## Protein distribution across subcellular fractions of rat INS-1E insulinoma cells (1 to 300 of 9019)

INS-1E is a glucose-responsive rat insulinoma line widely used as a model of pancreatic beta cells. Cells were separated into cytoplasmic, membrane and nuclear fractions and compared with whole-cell lysate, giving each protein's relative level across these compartments. The study behind it examines how insulin mRNA is stabilized by TENT5-family poly(A) polymerases working at the endoplasmic reticulum.

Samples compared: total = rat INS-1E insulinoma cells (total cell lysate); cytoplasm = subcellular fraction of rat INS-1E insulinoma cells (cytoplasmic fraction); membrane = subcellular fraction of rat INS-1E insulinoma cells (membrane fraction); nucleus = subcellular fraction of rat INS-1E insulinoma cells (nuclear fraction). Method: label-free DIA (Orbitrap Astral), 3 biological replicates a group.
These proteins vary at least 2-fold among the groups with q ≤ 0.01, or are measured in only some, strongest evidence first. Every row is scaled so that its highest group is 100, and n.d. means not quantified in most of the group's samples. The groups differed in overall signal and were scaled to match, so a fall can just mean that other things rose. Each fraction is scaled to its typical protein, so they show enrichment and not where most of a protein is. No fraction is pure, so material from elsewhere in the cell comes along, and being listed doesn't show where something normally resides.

- Prph [total = 6, cytoplasm = <1, membrane = <1, nucleus = 100]
- Ina [total = 6, cytoplasm = <1, membrane = <1, nucleus = 100]
- Srsf1 [total = 12, cytoplasm = <1, membrane = 4, nucleus = 100]
- Thrap3 [total = 7, cytoplasm = <1, membrane = <1, nucleus = 100]
- Dnmt3a [total = 6, cytoplasm = <1, membrane = <1, nucleus = 100]
- Nefl [total = 6, cytoplasm = 2, membrane = <1, nucleus = 100]
- Hp1bp3 [total = 7, cytoplasm = <1, membrane = 7, nucleus = 100]
- Nup133 [total = 4, cytoplasm = <1, membrane = <1, nucleus = 100]
- Pgam1 [total = 22, cytoplasm = 100, membrane = <1, nucleus = <1]
- Aaas [total = 7, cytoplasm = <1, membrane = 10, nucleus = 100]
- LOC108352348 [total = 18, cytoplasm = 100, membrane = <1, nucleus = <1]
- Rnps1 [total = 11, cytoplasm = <1, membrane = 4, nucleus = 100]
- U2surp [total = 7, cytoplasm = <1, membrane = 2, nucleus = 100]
- Nup107 [total = 5, cytoplasm = <1, membrane = <1, nucleus = 100]
- Ube2l3 [total = 25, cytoplasm = 100, membrane = <1, nucleus = <1]
- Lmnb1 [total = 11, cytoplasm = <1, membrane = <1, nucleus = 100]
- Ptpa [total = 31, cytoplasm = 100, membrane = <1, nucleus = <1]
- Srsf5 [total = 8, cytoplasm = <1, membrane = 3, nucleus = 100]
- Pin4 [total = 21, cytoplasm = 100, membrane = 2, nucleus = <1]
- Vdac3 [total = 7, cytoplasm = <1, membrane = 6, nucleus = 100]
- Akr1b1 [total = 26, cytoplasm = 100, membrane = <1, nucleus = <1]
- Samm50 [total = 11, cytoplasm = <1, membrane = 13, nucleus = 100]
- Pfn1 [total = 25, cytoplasm = 100, membrane = <1, nucleus = <1]
- Lmna [total = 13, cytoplasm = <1, membrane = 2, nucleus = 100]
- Cbr1 [total = 28, cytoplasm = 100, membrane = <1, nucleus = <1]
- Nup98 [total = 5, cytoplasm = 1, membrane = <1, nucleus = 100]
- Abhd14b [total = 27, cytoplasm = 100, membrane = <1, nucleus = <1]
- Pgm1 [total = 33, cytoplasm = 100, membrane = <1, nucleus = <1]
- Nup85 [total = 6, cytoplasm = 4, membrane = <1, nucleus = 100]
- Gsto1 [total = 30, cytoplasm = 100, membrane = <1, nucleus = <1]
- Ca2 [total = 26, cytoplasm = 100, membrane = <1, nucleus = 1]
- Txnrd1 [total = 20, cytoplasm = 100, membrane = 1, nucleus = <1]
- Tpi1 [total = 30, cytoplasm = 100, membrane = <1, nucleus = <1]
- Sfpq [total = 12, cytoplasm = <1, membrane = 15, nucleus = 100]
- Crabp1 [total = 25, cytoplasm = 100, membrane = <1, nucleus = <1]
- Ppid [total = 28, cytoplasm = 100, membrane = <1, nucleus = <1]
- Ddx23 [total = 9, cytoplasm = <1, membrane = 12, nucleus = 100]
- Rbm25 [total = 13, cytoplasm = <1, membrane = 16, nucleus = 100]
- Tbcb [total = 24, cytoplasm = 100, membrane = <1, nucleus = <1]
- Arl6ip4 [total = 6, cytoplasm = <1, membrane = 4, nucleus = 100]
- Nxf1 [total = 5, cytoplasm = <1, membrane = <1, nucleus = 100]
- Gpi [total = 36, cytoplasm = 100, membrane = <1, nucleus = <1]
- Nup88 [total = 6, cytoplasm = 5, membrane = <1, nucleus = 100]
- Nup54 [total = 8, cytoplasm = 4, membrane = <1, nucleus = 100]
- Arhgdia [total = 28, cytoplasm = 100, membrane = <1, nucleus = <1]
- Sart1 [total = 8, cytoplasm = <1, membrane = 8, nucleus = 100]
- Akr1a1 [total = 29, cytoplasm = 100, membrane = <1, nucleus = <1]
- Nxt2 [total = 8, cytoplasm = 6, membrane = <1, nucleus = 100]
- Hint1 [total = 23, cytoplasm = 100, membrane = <1, nucleus = <1]
- Nans [total = 30, cytoplasm = 100, membrane = <1, nucleus = <1]
- Ca8 [total = 29, cytoplasm = 100, membrane = <1, nucleus = <1]
- Cmpk1 [total = 22, cytoplasm = 100, membrane = <1, nucleus = <1]
- Adh5 [total = 29, cytoplasm = 100, membrane = <1, nucleus = <1]
- Acot7 [total = 26, cytoplasm = 100, membrane = <1, nucleus = <1]
- Mad1l1 [total = 5, cytoplasm = <1, membrane = 2, nucleus = 100]
- Gnpda1 [total = 19, cytoplasm = 100, membrane = <1, nucleus = <1]
- Hprt1 [total = 30, cytoplasm = 100, membrane = <1, nucleus = <1]
- Lmnb2 [total = 10, cytoplasm = <1, membrane = <1, nucleus = 100]
- Atic [total = 34, cytoplasm = 100, membrane = <1, nucleus = <1]
- Srrm2 [total = 11, cytoplasm = <1, membrane = 2, nucleus = 100]
- Ndufs2 [total = 11, cytoplasm = <1, membrane = 16, nucleus = 100]
- Ppa1 [total = 39, cytoplasm = 100, membrane = <1, nucleus = 1]
- Gstm5 [total = 26, cytoplasm = 100, membrane = <1, nucleus = <1]
- Ndufv1 [total = 14, cytoplasm = <1, membrane = 18, nucleus = 100]
- Mtch2 [total = 15, cytoplasm = <1, membrane = 28, nucleus = 100]
- Nup37 [total = 5, cytoplasm = 1, membrane = <1, nucleus = 100]
- Vdac2 [total = 8, cytoplasm = <1, membrane = 7, nucleus = 100]
- Got1 [total = 25, cytoplasm = 100, membrane = <1, nucleus = <1]
- Ckb [total = 27, cytoplasm = 100, membrane = <1, nucleus = <1]
- Uba1 [total = 30, cytoplasm = 100, membrane = <1, nucleus = <1]
- Ndufs1 [total = 11, cytoplasm = <1, membrane = 15, nucleus = 100]
- Tkt [total = 42, cytoplasm = 100, membrane = <1, nucleus = <1]
- Glyr1 [total = 6, cytoplasm = <1, membrane = 4, nucleus = 100]
- Cndp2 [total = 29, cytoplasm = 100, membrane = <1, nucleus = <1]
- Bclaf1 [total = 7, cytoplasm = <1, membrane = <1, nucleus = 100]
- Hmgb1 [total = 23, cytoplasm = 100, membrane = 2, nucleus = <1]
- Ube2k [total = 27, cytoplasm = 100, membrane = <1, nucleus = <1]
- Vdac1 [total = 12, cytoplasm = <1, membrane = 10, nucleus = 100]
- Nup205 [total = 5, cytoplasm = 3, membrane = <1, nucleus = 100]
- Adnp [total = 7, cytoplasm = <1, membrane = 4, nucleus = 100]
- Pklr [total = 24, cytoplasm = 100, membrane = <1, nucleus = <1]
- Ndufb10 [total = 21, cytoplasm = <1, membrane = 27, nucleus = 100]
- Pgd [total = 24, cytoplasm = 100, membrane = <1, nucleus = <1]
- Ddx21 [total = 13, cytoplasm = <1, membrane = 31, nucleus = 100]
- Mt-co2 [total = 8, cytoplasm = <1, membrane = 7, nucleus = 100]
- Aldoc [total = 29, cytoplasm = 100, membrane = 1, nucleus = <1]
- Shmt1 [total = 31, cytoplasm = 100, membrane = <1, nucleus = <1]
- Taldo1 [total = 37, cytoplasm = 100, membrane = <1, nucleus = <1]
- Acyp1 [total = 26, cytoplasm = 100, membrane = 1, nucleus = <1]
- Pkm [total = 24, cytoplasm = 100, membrane = <1, nucleus = <1]
- Lta4h [total = 32, cytoplasm = 100, membrane = <1, nucleus = <1]
- Pgk1 [total = 28, cytoplasm = 100, membrane = <1, nucleus = <1]
- Hnrnpm [total = 7, cytoplasm = <1, membrane = 3, nucleus = 100]
- Aacs [total = 32, cytoplasm = 100, membrane = <1, nucleus = 1]
- Sars1 [total = 24, cytoplasm = 100, membrane = 1, nucleus = <1]
- Gstm7 [total = 33, cytoplasm = 100, membrane = <1, nucleus = <1]
- Ube2n [total = 30, cytoplasm = 100, membrane = <1, nucleus = <1]
- Nudt3 [total = 32, cytoplasm = 100, membrane = <1, nucleus = <1]
- Cherp [total = 6, cytoplasm = <1, membrane = 3, nucleus = 100]
- Srsf7 [total = 14, cytoplasm = <1, membrane = 4, nucleus = 100]
- Ube2t [total = 24, cytoplasm = 100, membrane = <1, nucleus = <1]
- Dbi [total = 23, cytoplasm = 100, membrane = <1, nucleus = <1]
- Otub1 [total = 37, cytoplasm = 100, membrane = <1, nucleus = 1]
- Fkbp1a [total = 19, cytoplasm = 100, membrane = <1, nucleus = <1]
- Cap1 [total = 26, cytoplasm = 100, membrane = <1, nucleus = <1]
- Stmn1 [total = 19, cytoplasm = 100, membrane = <1, nucleus = 1]
- Sae1 [total = 42, cytoplasm = 100, membrane = 1, nucleus = <1]
- Nup35 [total = 8, cytoplasm = <1, membrane = 1, nucleus = 100]
- Immt [total = 10, cytoplasm = <1, membrane = 13, nucleus = 100]
- Gpd1 [total = 31, cytoplasm = 100, membrane = 4, nucleus = <1]
- Gdi2 [total = 29, cytoplasm = 100, membrane = 1, nucleus = <1]
- Dpp3 [total = 36, cytoplasm = 100, membrane = <1, nucleus = <1]
- Cbr3 [total = 28, cytoplasm = 100, membrane = 2, nucleus = <1]
- Rbm14 [total = 7, cytoplasm = <1, membrane = 3, nucleus = 100]
- Nup93 [total = 7, cytoplasm = 6, membrane = <1, nucleus = 100]
- Pafah1b3 [total = 52, cytoplasm = 100, membrane = <1, nucleus = 1]
- Mdh1 [total = 35, cytoplasm = 100, membrane = 1, nucleus = <1]
- Irgq [total = 20, cytoplasm = 100, membrane = <1, nucleus = <1]
- Pbld2 [total = 21, cytoplasm = 100, membrane = 1, nucleus = <1]
- AABR07025010.1 [total = 18, cytoplasm = 100, membrane = <1, nucleus = <1]
- Itpa [total = 23, cytoplasm = 100, membrane = 2, nucleus = <1]
- Matr3 [total = 8, cytoplasm = <1, membrane = 3, nucleus = 100]
- Gck [total = 30, cytoplasm = 100, membrane = <1, nucleus = 2]
- Umps [total = 38, cytoplasm = 100, membrane = <1, nucleus = 1]
- Pir [total = 33, cytoplasm = 100, membrane = <1, nucleus = 2]
- Gsn [total = 37, cytoplasm = 100, membrane = <1, nucleus = 2]
- Cotl1 [total = 40, cytoplasm = 100, membrane = <1, nucleus = 1]
- Gapdh [total = 25, cytoplasm = 100, membrane = <1, nucleus = <1]
- Blvra [total = 33, cytoplasm = 100, membrane = <1, nucleus = 1]
- LOC120101528 [total = 23, cytoplasm = 100, membrane = <1, nucleus = <1]
- Nup160 [total = 5, cytoplasm = 1, membrane = <1, nucleus = 100]
- Gdi1 [total = 36, cytoplasm = 100, membrane = 1, nucleus = <1]
- Ublcp1 [total = 32, cytoplasm = 100, membrane = <1, nucleus = 3]
- Myef2 [total = 10, cytoplasm = <1, membrane = 4, nucleus = 100]
- Ube2m [total = 32, cytoplasm = 100, membrane = <1, nucleus = 1]
- Nup214 [total = 7, cytoplasm = 6, membrane = <1, nucleus = 100]
- Prpf38a [total = 7, cytoplasm = <1, membrane = 7, nucleus = 100]
- Nono [total = 11, cytoplasm = <1, membrane = 14, nucleus = 100]
- Tmpo [total = 24, cytoplasm = <1, membrane = 63, nucleus = 100]
- Thop1 [total = 37, cytoplasm = 100, membrane = <1, nucleus = 1]
- Ddx5 [total = 8, cytoplasm = <1, membrane = 6, nucleus = 100]
- Atox1 [total = 20, cytoplasm = 100, membrane = <1, nucleus = 2]
- Gfpt1 [total = 22, cytoplasm = 100, membrane = 1, nucleus = <1]
- Spr [total = 25, cytoplasm = 100, membrane = 5, nucleus = <1]
- Arg1 [total = 40, cytoplasm = 100, membrane = <1, nucleus = 1]
- Blvrb [total = 32, cytoplasm = 100, membrane = <1, nucleus = 1]
- Casp3 [total = 30, cytoplasm = 100, membrane = <1, nucleus = <1]
- Sord [total = 35, cytoplasm = 100, membrane = <1, nucleus = 1]
- Nmral1 [total = 25, cytoplasm = 100, membrane = <1, nucleus = 1]
- Acat2 [total = 29, cytoplasm = 100, membrane = <1, nucleus = <1]
- Clic1 [total = 24, cytoplasm = 100, membrane = <1, nucleus = <1]
- Hapln4 [total = 9, cytoplasm = <1, membrane = 9, nucleus = 100]
- Fasn [total = 33, cytoplasm = 100, membrane = <1, nucleus = 1]
- Ddx17 [total = 11, cytoplasm = <1, membrane = 10, nucleus = 100]
- Lmo7 [total = 5, cytoplasm = <1, membrane = <1, nucleus = 100]
- Nup153 [total = 7, cytoplasm = <1, membrane = 3, nucleus = 100]
- Anxa5 [total = 36, cytoplasm = 100, membrane = <1, nucleus = <1]
- Nup43 [total = 5, cytoplasm = 6, membrane = <1, nucleus = 100]
- Phyhipl [total = 35, cytoplasm = 100, membrane = <1, nucleus = 2]
- Ndufa8 [total = 27, cytoplasm = <1, membrane = 40, nucleus = 100]
- Pitpna [total = 33, cytoplasm = 100, membrane = <1, nucleus = <1]
- Psph [total = 35, cytoplasm = 100, membrane = 1, nucleus = 1]
- Gapdh-ps1 [total = 22, cytoplasm = 100, membrane = <1, nucleus = <1]
- Aldh18a1 [total = 15, cytoplasm = <1, membrane = 24, nucleus = 100]
- Me1 [total = 33, cytoplasm = 100, membrane = 1, nucleus = 1]
- Ubfd1 [total = 29, cytoplasm = 100, membrane = <1, nucleus = 1]
- Ube2v1l1 [total = 23, cytoplasm = 100, membrane = 2, nucleus = <1]
- Pafah1b2 [total = 58, cytoplasm = 100, membrane = <1, nucleus = 2]
- Ahcy [total = 39, cytoplasm = 100, membrane = <1, nucleus = <1]
- Gstm1 [total = 33, cytoplasm = 100, membrane = <1, nucleus = <1]
- Aldoa [total = 32, cytoplasm = 100, membrane = 2, nucleus = <1]
- Glrx3 [total = 38, cytoplasm = 100, membrane = <1, nucleus = 1]
- Eno1-ps20 [total = 34, cytoplasm = 100, membrane = <1, nucleus = <1]
- Mat2a [total = 33, cytoplasm = 100, membrane = 1, nucleus = 2]
- Stard10 [total = 25, cytoplasm = 100, membrane = <1, nucleus = 1]
- Slc25a4 [total = 20, cytoplasm = <1, membrane = 38, nucleus = 100]
- Acp1 [total = 34, cytoplasm = 100, membrane = <1, nucleus = 1]
- Zc3h18 [total = 4, cytoplasm = <1, membrane = 2, nucleus = 100]
- Srsf3 [total = 15, cytoplasm = <1, membrane = 6, nucleus = 100]
- Hacd3 [total = 34, cytoplasm = <1, membrane = 100, nucleus = 32]
- Srsf6 [total = 13, cytoplasm = <1, membrane = 2, nucleus = 100]
- Cstb [total = 16, cytoplasm = 100, membrane = <1, nucleus = <1]
- Rnpep [total = 33, cytoplasm = 100, membrane = <1, nucleus = 1]
- Bkgd [total = 23, cytoplasm = 100, membrane = <1, nucleus = <1]
- Akr1e2 [total = 28, cytoplasm = 100, membrane = 1, nucleus = <1]
- Nars1 [total = 27, cytoplasm = 100, membrane = 1, nucleus = <1]
- Gars1 [total = 29, cytoplasm = 100, membrane = 3, nucleus = <1]
- U2af1 [total = 13, cytoplasm = <1, membrane = 20, nucleus = 100]
- Ranbp1 [total = 45, cytoplasm = 100, membrane = <1, nucleus = 1]
- Ctps1 [total = 25, cytoplasm = 100, membrane = 1, nucleus = 1]
- Fsd1l [total = 20, cytoplasm = 100, membrane = <1, nucleus = 1]
- Tln1 [total = 24, cytoplasm = 100, membrane = 1, nucleus = 2]
- Fdps [total = 33, cytoplasm = 100, membrane = 2, nucleus = <1]
- Tigar [total = 28, cytoplasm = 100, membrane = 1, nucleus = <1]
- Aco1 [total = 32, cytoplasm = 100, membrane = 1, nucleus = 1]
- Rbm10 [total = 12, cytoplasm = <1, membrane = 16, nucleus = 100]
- Ubxn1 [total = 32, cytoplasm = 100, membrane = <1, nucleus = 2]
- Uchl1 [total = 25, cytoplasm = 100, membrane = <1, nucleus = <1]
- Rnh1 [total = 37, cytoplasm = 100, membrane = 1, nucleus = 1]
- Ugp2 [total = 34, cytoplasm = 100, membrane = <1, nucleus = 1]
- Mcm3ap [total = 4, cytoplasm = 1, membrane = 1, nucleus = 100]
- Nudt11 [total = 28, cytoplasm = 100, membrane = <1, nucleus = <1]
- Atp5mk [total = 46, cytoplasm = <1, membrane = 100, nucleus = 19]
- Mafa [total = 7, cytoplasm = <1, membrane = 4, nucleus = 100]
- Zfp638 [total = 8, cytoplasm = <1, membrane = 9, nucleus = 100]
- Ppia [total = 24, cytoplasm = 100, membrane = 1, nucleus = <1]
- Synpo2 [total = 6, cytoplasm = <1, membrane = 2, nucleus = 100]
- Vcl [total = 30, cytoplasm = 100, membrane = 1, nucleus = 22]
- Uqcrc1 [total = 11, cytoplasm = <1, membrane = 17, nucleus = 100]
- Pnn [total = 12, cytoplasm = <1, membrane = 3, nucleus = 100]
- Pgm2 [total = 39, cytoplasm = 100, membrane = <1, nucleus = <1]
- Qdpr [total = 32, cytoplasm = 100, membrane = 2, nucleus = <1]
- Sugp2 [total = 7, cytoplasm = 1, membrane = 1, nucleus = 100]
- Pebp1 [total = 20, cytoplasm = 100, membrane = <1, nucleus = <1]
- Glod4 [total = 24, cytoplasm = 100, membrane = 2, nucleus = <1]
- Top2b [total = 3, cytoplasm = 1, membrane = 100, nucleus = 7]
- Gnpda2 [total = 29, cytoplasm = 100, membrane = 1, nucleus = 1]
- Anxa4 [total = 34, cytoplasm = 100, membrane = 1, nucleus = 1]
- Tra2b [total = 11, cytoplasm = <1, membrane = 5, nucleus = 100]
- Mtch1 [total = 10, cytoplasm = <1, membrane = 12, nucleus = 100]
- Wars1 [total = 38, cytoplasm = 100, membrane = <1, nucleus = <1]
- Pbld [total = 37, cytoplasm = 100, membrane = 2, nucleus = <1]
- Prpf6 [total = 10, cytoplasm = <1, membrane = 10, nucleus = 100]
- Crk [total = 29, cytoplasm = 100, membrane = <1, nucleus = 1]
- Pfkp [total = 22, cytoplasm = 100, membrane = 3, nucleus = 1]
- Mapt [total = 15, cytoplasm = 100, membrane = 1, nucleus = <1]
- Kgd4 [total = 40, cytoplasm = 1, membrane = 100, nucleus = 12]
- Tpr [total = 8, cytoplasm = 1, membrane = 3, nucleus = 100]
- Prdx2 [total = 21, cytoplasm = 100, membrane = <1, nucleus = 1]
- Uqcrc2 [total = 11, cytoplasm = <1, membrane = 15, nucleus = 100]
- Txndc17 [total = 25, cytoplasm = 100, membrane = 1, nucleus = <1]
- Sh3bgrl3 [total = 17, cytoplasm = 100, membrane = <1, nucleus = <1]
- Chordc1 [total = 29, cytoplasm = 100, membrane = <1, nucleus = <1]
- Aars1 [total = 29, cytoplasm = 100, membrane = 1, nucleus = 1]
- H1f10 [total = 13, cytoplasm = <1, membrane = 18, nucleus = 100]
- Iah1 [total = 25, cytoplasm = 100, membrane = <1, nucleus = <1]
- Flot2 [total = 13, cytoplasm = 1, membrane = 4, nucleus = 100]
- Gmds [total = 29, cytoplasm = 100, membrane = 1, nucleus = <1]
- Nipsnap1 [total = 27, cytoplasm = <1, membrane = 47, nucleus = 100]
- Psat1 [total = 33, cytoplasm = 100, membrane = 1, nucleus = 2]
- Tars1 [total = 22, cytoplasm = 100, membrane = 1, nucleus = 1]
- Xpnpep1 [total = 29, cytoplasm = 100, membrane = 2, nucleus = 1]
- Mvd [total = 33, cytoplasm = 100, membrane = 1, nucleus = 1]
- Brix1 [total = 10, cytoplasm = 1, membrane = 10, nucleus = 100]
- Sap18 [total = 15, cytoplasm = <1, membrane = 4, nucleus = 100]
- Tbcd [total = 30, cytoplasm = 100, membrane = 1, nucleus = 1]
- Ctnnb1 [total = 13, cytoplasm = <1, membrane = 10, nucleus = 100]
- Chd4 [total = 12, cytoplasm = <1, membrane = 13, nucleus = 100]
- Scgn [total = 27, cytoplasm = 100, membrane = <1, nucleus = 2]
- Acot8 [total = 34, cytoplasm = <1, membrane = 100, nucleus = 17]
- Cpne1 [total = 32, cytoplasm = 100, membrane = 1, nucleus = 2]
- Chtopl1 [total = 13, cytoplasm = 1, membrane = 7, nucleus = 100]
- Pdhb [total = 37, cytoplasm = <1, membrane = 100, nucleus = 24]
- Denr [total = 23, cytoplasm = 100, membrane = 5, nucleus = 1]
- Mtx1 [total = 12, cytoplasm = <1, membrane = 14, nucleus = 100]
- Pds5b [total = 15, cytoplasm = <1, membrane = 31, nucleus = 100]
- Pspc1 [total = 12, cytoplasm = 1, membrane = 14, nucleus = 100]
- Prep [total = 39, cytoplasm = 100, membrane = 1, nucleus = 1]
- Suclg2 [total = 33, cytoplasm = <1, membrane = 100, nucleus = 10]
- Pfas [total = 43, cytoplasm = 100, membrane = 1, nucleus = 1]
- Gart [total = 30, cytoplasm = 100, membrane = 1, nucleus = <1]
- Mvp [total = 53, cytoplasm = 100, membrane = <1, nucleus = 5]
- Mat1a [total = 32, cytoplasm = 100, membrane = 1, nucleus = 1]
- Ipo9 [total = 31, cytoplasm = 100, membrane = 1, nucleus = 3]
- Nudc [total = 24, cytoplasm = 100, membrane = 1, nucleus = 1]
- Rem2 [total = 25, cytoplasm = 100, membrane = 1, nucleus = 1]
- Nup50 [total = 8, cytoplasm = 1, membrane = 1, nucleus = 100]
- Rhot1 [total = 35, cytoplasm = <1, membrane = 83, nucleus = 100]
- Prkca [total = 29, cytoplasm = 100, membrane = 1, nucleus = 1]
- Cpne3 [total = 31, cytoplasm = 100, membrane = 1, nucleus = 2]
- Pten [total = 29, cytoplasm = 100, membrane = 2, nucleus = 1]
- Adsl [total = 24, cytoplasm = 100, membrane = 1, nucleus = <1]
- Tagln2 [total = 26, cytoplasm = 100, membrane = <1, nucleus = <1]
- Uba6 [total = 33, cytoplasm = 100, membrane = 1, nucleus = 2]
- Pycr2 [total = 41, cytoplasm = <1, membrane = 100, nucleus = 92]
- Ppm1b [total = 36, cytoplasm = 100, membrane = 1, nucleus = 2]
- Nit2 [total = 28, cytoplasm = 100, membrane = 3, nucleus = 1]
- Rpn1 [total = 35, cytoplasm = <1, membrane = 100, nucleus = 31]
- Srsf10 [total = 11, cytoplasm = 1, membrane = 5, nucleus = 100]
- Gspt1 [total = 29, cytoplasm = 100, membrane = 1, nucleus = 1]
- Srrm1 [total = 15, cytoplasm = <1, membrane = 15, nucleus = 100]
- Idh1 [total = 35, cytoplasm = 100, membrane = 1, nucleus = 1]
- Pygb [total = 34, cytoplasm = 100, membrane = 1, nucleus = 2]
- Adk [total = 29, cytoplasm = 100, membrane = <1, nucleus = <1]
- Nup210 [total = 5, cytoplasm = 1, membrane = 3, nucleus = 100]
- Ube2o [total = 27, cytoplasm = 100, membrane = 1, nucleus = 2]
- Champ1 [total = 9, cytoplasm = 1, membrane = 10, nucleus = 100]
- Tufm [total = 35, cytoplasm = <1, membrane = 100, nucleus = 17]
- Ppp2r2a [total = 30, cytoplasm = 100, membrane = 1, nucleus = 2]
- Gpd2 [total = 39, cytoplasm = <1, membrane = 100, nucleus = 23]
- Ndufv2 [total = 10, cytoplasm = <1, membrane = 11, nucleus = 100]
- Nrbp1 [total = 32, cytoplasm = 100, membrane = 1, nucleus = 2]
- Ppp1r9a [total = 6, cytoplasm = 1, membrane = 2, nucleus = 100]
- H1f2 [total = 21, cytoplasm = <1, membrane = 12, nucleus = 100]
- Fip1l1 [total = 8, cytoplasm = <1, membrane = 8, nucleus = 100]
- Psme1 [total = 23, cytoplasm = 100, membrane = 1, nucleus = <1]
- Ppig [total = 9, cytoplasm = <1, membrane = 3, nucleus = 100]
- Ppp5c [total = 27, cytoplasm = 100, membrane = 1, nucleus = 1]
- Pfkm [total = 22, cytoplasm = 100, membrane = 3, nucleus = 1]
- Ddx46 [total = 14, cytoplasm = 1, membrane = 25, nucleus = 100]

Proteins peaking in the nuclear fraction include the nuclear lamins, several nuclear pore complex subunits and SR splicing factors, together with the neuronal-type intermediate filaments peripherin, alpha-internexin and neurofilament light, which likely sediment with nuclei as an insoluble cytoskeletal network. The cytoplasmic fraction is led by soluble metabolic and redox enzymes such as phosphoglycerate mutase 1, GAPDH, phosphoglucomutase 1, aldose reductase and carbonyl reductase 1. These are crude fractions: the membrane fraction carries endoplasmic reticulum and mitochondria, and the outer mitochondrial membrane proteins VDAC3 and SAMM50 peak in the nuclear fraction.